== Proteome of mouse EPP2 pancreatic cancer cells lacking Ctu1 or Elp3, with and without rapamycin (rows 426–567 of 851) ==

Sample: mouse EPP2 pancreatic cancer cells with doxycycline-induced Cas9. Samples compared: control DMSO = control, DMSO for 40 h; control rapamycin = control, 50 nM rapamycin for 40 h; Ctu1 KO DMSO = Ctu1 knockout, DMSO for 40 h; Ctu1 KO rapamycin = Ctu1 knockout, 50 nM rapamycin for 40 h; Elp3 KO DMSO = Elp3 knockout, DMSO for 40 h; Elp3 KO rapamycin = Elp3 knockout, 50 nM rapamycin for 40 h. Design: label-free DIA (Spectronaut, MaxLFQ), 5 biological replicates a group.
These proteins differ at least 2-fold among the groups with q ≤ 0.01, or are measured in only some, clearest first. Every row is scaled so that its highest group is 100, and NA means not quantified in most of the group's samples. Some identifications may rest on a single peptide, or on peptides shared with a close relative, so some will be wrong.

symbol	protein name	control DMSO	control rapamycin	Ctu1 KO DMSO	Ctu1 KO rapamycin	Elp3 KO DMSO	Elp3 KO rapamycin
Septin5	Septin-5	44	88	47	90	29	100
Epha4	Ephrin type-A receptor 4	36	54	42	68	56	100
Ticrr	Treslin	100	95	77	52	74	50
Ak4	Adenylate kinase 4, mitochondrial	100	67	84	56	72	48
Pja1	E3 ubiquitin-protein ligase Praja-1	100	79	91	54	63	47
Phax	Phosphorylated adapter RNA export protein	100	80	74	53	68	43
Inpp5k	Inositol polyphosphate 5-phosphatase K	46	65	50	100	40	82
Usp45	Ubiquitin carboxyl-terminal hydrolase 45	100	64	61	46	58	40
Bcat1	Branched-chain-amino-acid aminotransferase, cytosolic	51	36	80	57	100	54
Slc25a46	Mitochondrial outer membrane protein SLC25A46	39	49	53	85	66	100
Hmox1	Heme oxygenase 1	100	46	82	78	98	85
Klf4	Krueppel-like factor 4	41	48	64	100	68	99
Pcbd2	Pterin-4-alpha-carbinolamine dehydratase 2	35	48	48	100	51	87
Mgst3	Glutathione S-transferase 3, mitochondrial	36	43	46	99	61	100
Rps6ka5	Ribosomal protein S6 kinase alpha-5	52	78	47	88	50	100
Noc4l	Nucleolar complex protein 4 homolog	100	76	65	37	77	47
Myof	Myoferlin	46	61	61	92	72	100
Gsn	Gelsolin	41	56	56	100	65	99
Pnpla8	Calcium-independent phospholipase A2-gamma	56	71	44	86	48	100
Ube2i	SUMO-conjugating enzyme UBC9	100	92	87	60	85	48
Lamp2	Lysosome-associated membrane glycoprotein 2	41	57	41	85	61	100
Dusp3	Dual specificity protein phosphatase 3	66	50	68	95	72	100
Coil	Coilin	100	67	77	44	81	43
Rsl1d1	Ribosomal L1 domain-containing protein 1	100	65	64	47	66	45
Mcc	Mutated in colorectal cancers	47	52	68	100	63	100
Arel1	Apoptosis-resistant E3 ubiquitin protein ligase 1	39	69	49	100	50	89
Nat10	RNA cytidine acetyltransferase	100	76	66	52	58	39
Obi1	ORC ubiquitin ligase 1	99	94	100	59	80	47
Rbm8a	RNA-binding protein 8A	100	86	72	50	68	40
Col5a1	Collagen alpha-1(V) chain	44	89	73	90	100	93
Lgals8	Galectin-8	63	47	82	75	100	83
Lrp8	Low-density lipoprotein receptor-related protein 8	100	76	77	46	83	45
Slc39a11	Zinc transporter ZIP11	46	51	60	88	70	100
Stat1	Signal transducer and activator of transcription 1	42	53	73	100	76	93
Jup	Junction plakoglobin	35	36	42	70	56	100
Pgap1	GPI inositol-deacylase	46	50	40	93	56	100
Kif23	Kinesin-like protein KIF23	100	85	91	56	80	44
Fn1	Fibronectin	44	79	64	100	72	100
Zfp217	Zinc finger protein 217	94	78	100	53	88	49
Ada	Adenosine deaminase	100	55	77	53	73	48
Ehd2	EH domain-containing protein 2	49	64	83	100	83	88
Srd5a3	Polyprenal reductase	39	55	45	97	54	100
Atp6v0a2	V-type proton ATPase 116 kDa subunit a 2	45	53	61	73	63	100
Srsf1	Serine/arginine-rich splicing factor 1	100	88	81	47	69	50
Ddx21	Nucleolar RNA helicase 2	100	70	77	44	87	47
Ak6	Adenylate kinase isoenzyme 6	100	86	80	43	81	56
Arhgap19	Rho GTPase-activating protein 19	100	80	83	54	85	46
G2e3	G2/M phase-specific E3 ubiquitin-protein ligase	100	91	88	63	79	46
Lrp1	Prolow-density lipoprotein receptor-related protein 1	43	63	57	94	61	100
Selenos	Selenoprotein S	56	36	88	63	100	70
Cyp51a1	Lanosterol 14-alpha demethylase	96	100	89	50	69	47
Bcl7a	B-cell CLL/lymphoma 7 protein family member A	79	100	66	51	70	35
Pdp2	[Pyruvate dehydrogenase [acetyl-transferring]]-phosphatase 2, mitochondrial	100	80	74	52	66	41
Spp1	Osteopontin	43	94	82	92	93	100
Cfdp1	Craniofacial development protein 1	91	100	73	50	86	33
Bora	Protein aurora borealis	87	90	100	44	78	38
Msn	Moesin	50	69	68	100	68	100
Ccdc117	Coiled-coil domain-containing protein 117	100	95	94	33	72	47
Ncaph2	Condensin-2 complex subunit H2	89	100	82	55	74	48
Galc	Galactocerebrosidase	34	54	36	77	48	100
Adgra2	Adhesion G protein-coupled receptor A2	45	68	61	89	67	100
Dop1b	Protein DOP1B	48	68	49	99	40	100
R3hdm4	R3H domain-containing protein 4	44	48	59	100	63	90
Wdr43	WD repeat-containing protein 43	100	72	64	44	69	43
Ptms	Parathymosin	48	90	58	100	54	96
Gemin8	Gem-associated protein 8	100	93	74	55	73	28
Tpbg	Trophoblast glycoprotein	34	57	62	88	66	100
Sh2d5	SH2 domain-containing protein 5	49	64	52	86	59	100
Traf5	TNF receptor-associated factor 5	44	64	65	89	69	100
Septin8	Septin-8	48	53	65	86	69	100
Tra2b	Transformer-2 protein homolog beta	100	79	76	49	72	46
Gpat3	Glycerol-3-phosphate acyltransferase 3	34	32	47	86	58	100
Nipsnap2	Protein NipSnap homolog 2	44	72	56	100	53	99
Incenp	Inner centromere protein	100	64	77	53	76	49
Mroh1	Maestro heat-like repeat-containing protein family member 1	38	44	46	85	44	100
Pmvk	Phosphomevalonate kinase	100	83	74	44	54	34
Slc50a1	Sugar transporter SWEET1	40	57	46	100	64	95
Zc3h13	Zinc finger CCCH domain-containing protein 13	100	77	73	46	70	49
Arf2	ADP-ribosylation factor 2	38	51	71	100	71	82
Rfxap	Regulatory factor X-associated protein	100	72	86	48	74	41
Raly	RNA-binding protein Raly	100	82	84	47	83	45
Plxna2	Plexin-A2	39	48	45	75	66	100
Bsdc1	BSD domain-containing protein 1	41	64	54	91	57	100
Gbp2	Guanylate-binding protein 2	27	45	42	100	35	79
Recql4	ATP-dependent DNA helicase Q4	91	57	100	49	100	49
Rcn2	Reticulocalbin-2	44	66	63	100	72	92
Tnfaip3	Tumor necrosis factor alpha-induced protein 3	44	84	56	100	59	97
Gstz1	Maleylacetoacetate isomerase	41	71	56	100	54	86
Zfyve1	Zinc finger FYVE domain-containing protein 1	45	58	49	100	51	88
Piezo1	Piezo-type mechanosensitive ion channel component 1	39	51	55	86	75	100
Akap8l	A-kinase anchor protein 8-like	47	50	58	82	71	100
Atl1	Atlastin-1	45	64	64	89	69	100
S100a1	Protein S100-A1	36	65	55	98	55	100
Rps6ka6	Ribosomal protein S6 kinase alpha-6	98	82	100	54	92	49
Osbpl5	Oxysterol-binding protein-related protein 5	48	70	61	100	72	86
Ltv1	Protein LTV1 homolog	100	61	82	42	82	44
Ngrn	Neugrin	100	98	76	56	68	47
Gns	N-acetylglucosamine-6-sulfatase	47	67	53	79	65	100
Stk25	Serine/threonine-protein kinase 25	47	80	56	97	63	100
Nsl1	Kinetochore-associated protein NSL1 homolog	100	81	85	47	79	50
Polr3g	DNA-directed RNA polymerase III subunit RPC7	100	82	84	55	71	42
Usp36	Ubiquitin carboxyl-terminal hydrolase 36	89	56	90	44	100	48
Zfp930	Zinc finger protein 930	100	84	69	43	61	56
Ifrd1	Interferon-related developmental regulator 1	45	30	100	56	90	42
Nucks1	Nuclear ubiquitous casein and cyclin-dependent kinase substrate 1	100	52	58	25	44	49
Galm	Galactose mutarotase	48	49	63	90	69	100
Ano6	Anoctamin-6	49	50	59	86	73	100
Tpm4	Tropomyosin alpha-4 chain	37	67	68	89	70	100
Akap12	A-kinase anchor protein 12	50	71	52	91	36	100
F2rl1	Proteinase-activated receptor 2	26	41	46	69	64	100
Ptp4a1	Protein tyrosine phosphatase type IVA 1	39	34	53	69	93	100
Pon3	Serum paraoxonase/lactonase 3	31	37	54	100	46	72
Cetn2	Centrin-2	100	97	83	46	72	39
Ccdc12	Coiled-coil domain-containing protein 12	100	86	77	44	69	39
Col3a1	Collagen alpha-1(III) chain	32	52	54	52	100	55
Ubxn7	UBX domain-containing protein 7	100	96	87	51	71	50
Cdc7	Cell division cycle 7-related protein kinase	75	73	100	47	87	39
Scnm1	Sodium channel modifier 1	100	95	87	51	69	41
Alas1	5-aminolevulinate synthase, non-specific, mitochondrial	100	64	82	37	81	43
Ngef	Ephexin-1	50	45	61	76	59	100
Terf1	Telomeric repeat-binding factor 1	100	78	72	46	60	47
Slc1a5	Neutral amino acid transporter B(0)	57	48	74	67	100	85
Dhx33	ATP-dependent RNA helicase DHX33	75	57	82	44	100	45
Afap1	Actin filament-associated protein 1	47	67	62	85	65	100
Hint2	Adenosine 5'-monophosphoramidase HINT2	30	49	48	100	37	76
Naxe	NAD(P)H-hydrate epimerase	39	71	49	100	44	85
Cnn2	Calponin-2	36	61	64	100	59	55
Jarid2	Protein Jumonji	99	92	100	45	85	64
Mtarc2	Mitochondrial amidoxime reducing component 2	49	59	62	100	73	92
Acin1	Apoptotic chromatin condensation inducer in the nucleus	100	84	78	46	82	47
Hebp1	Heme-binding protein 1	39	47	62	89	53	100
Endog	Endonuclease G, mitochondrial	98	54	100	60	82	48
Orc6	Origin recognition complex subunit 6	100	89	76	42	74	51
Col1a1	Collagen alpha-1(I) chain	34	77	58	100	93	86
Map6	Microtubule-associated protein 6	43	55	64	98	71	100
Ctsb	Cathepsin B	45	60	57	90	61	100
Lztfl1	Leucine zipper transcription factor-like protein 1	77	100	55	67	47	72
Ankh	Mineralization regulator ANKH	39	76	51	73	70	100
Nol11	Nucleolar protein 11	100	71	73	51	71	46
Wdr13	WD repeat-containing protein 13	50	55	65	89	78	100
Ssbp4	Single stranded DNA binding protein 4	96	100	87	61	65	43
Acox1	Peroxisomal acyl-coenzyme A oxidase 1	46	57	64	91	73	100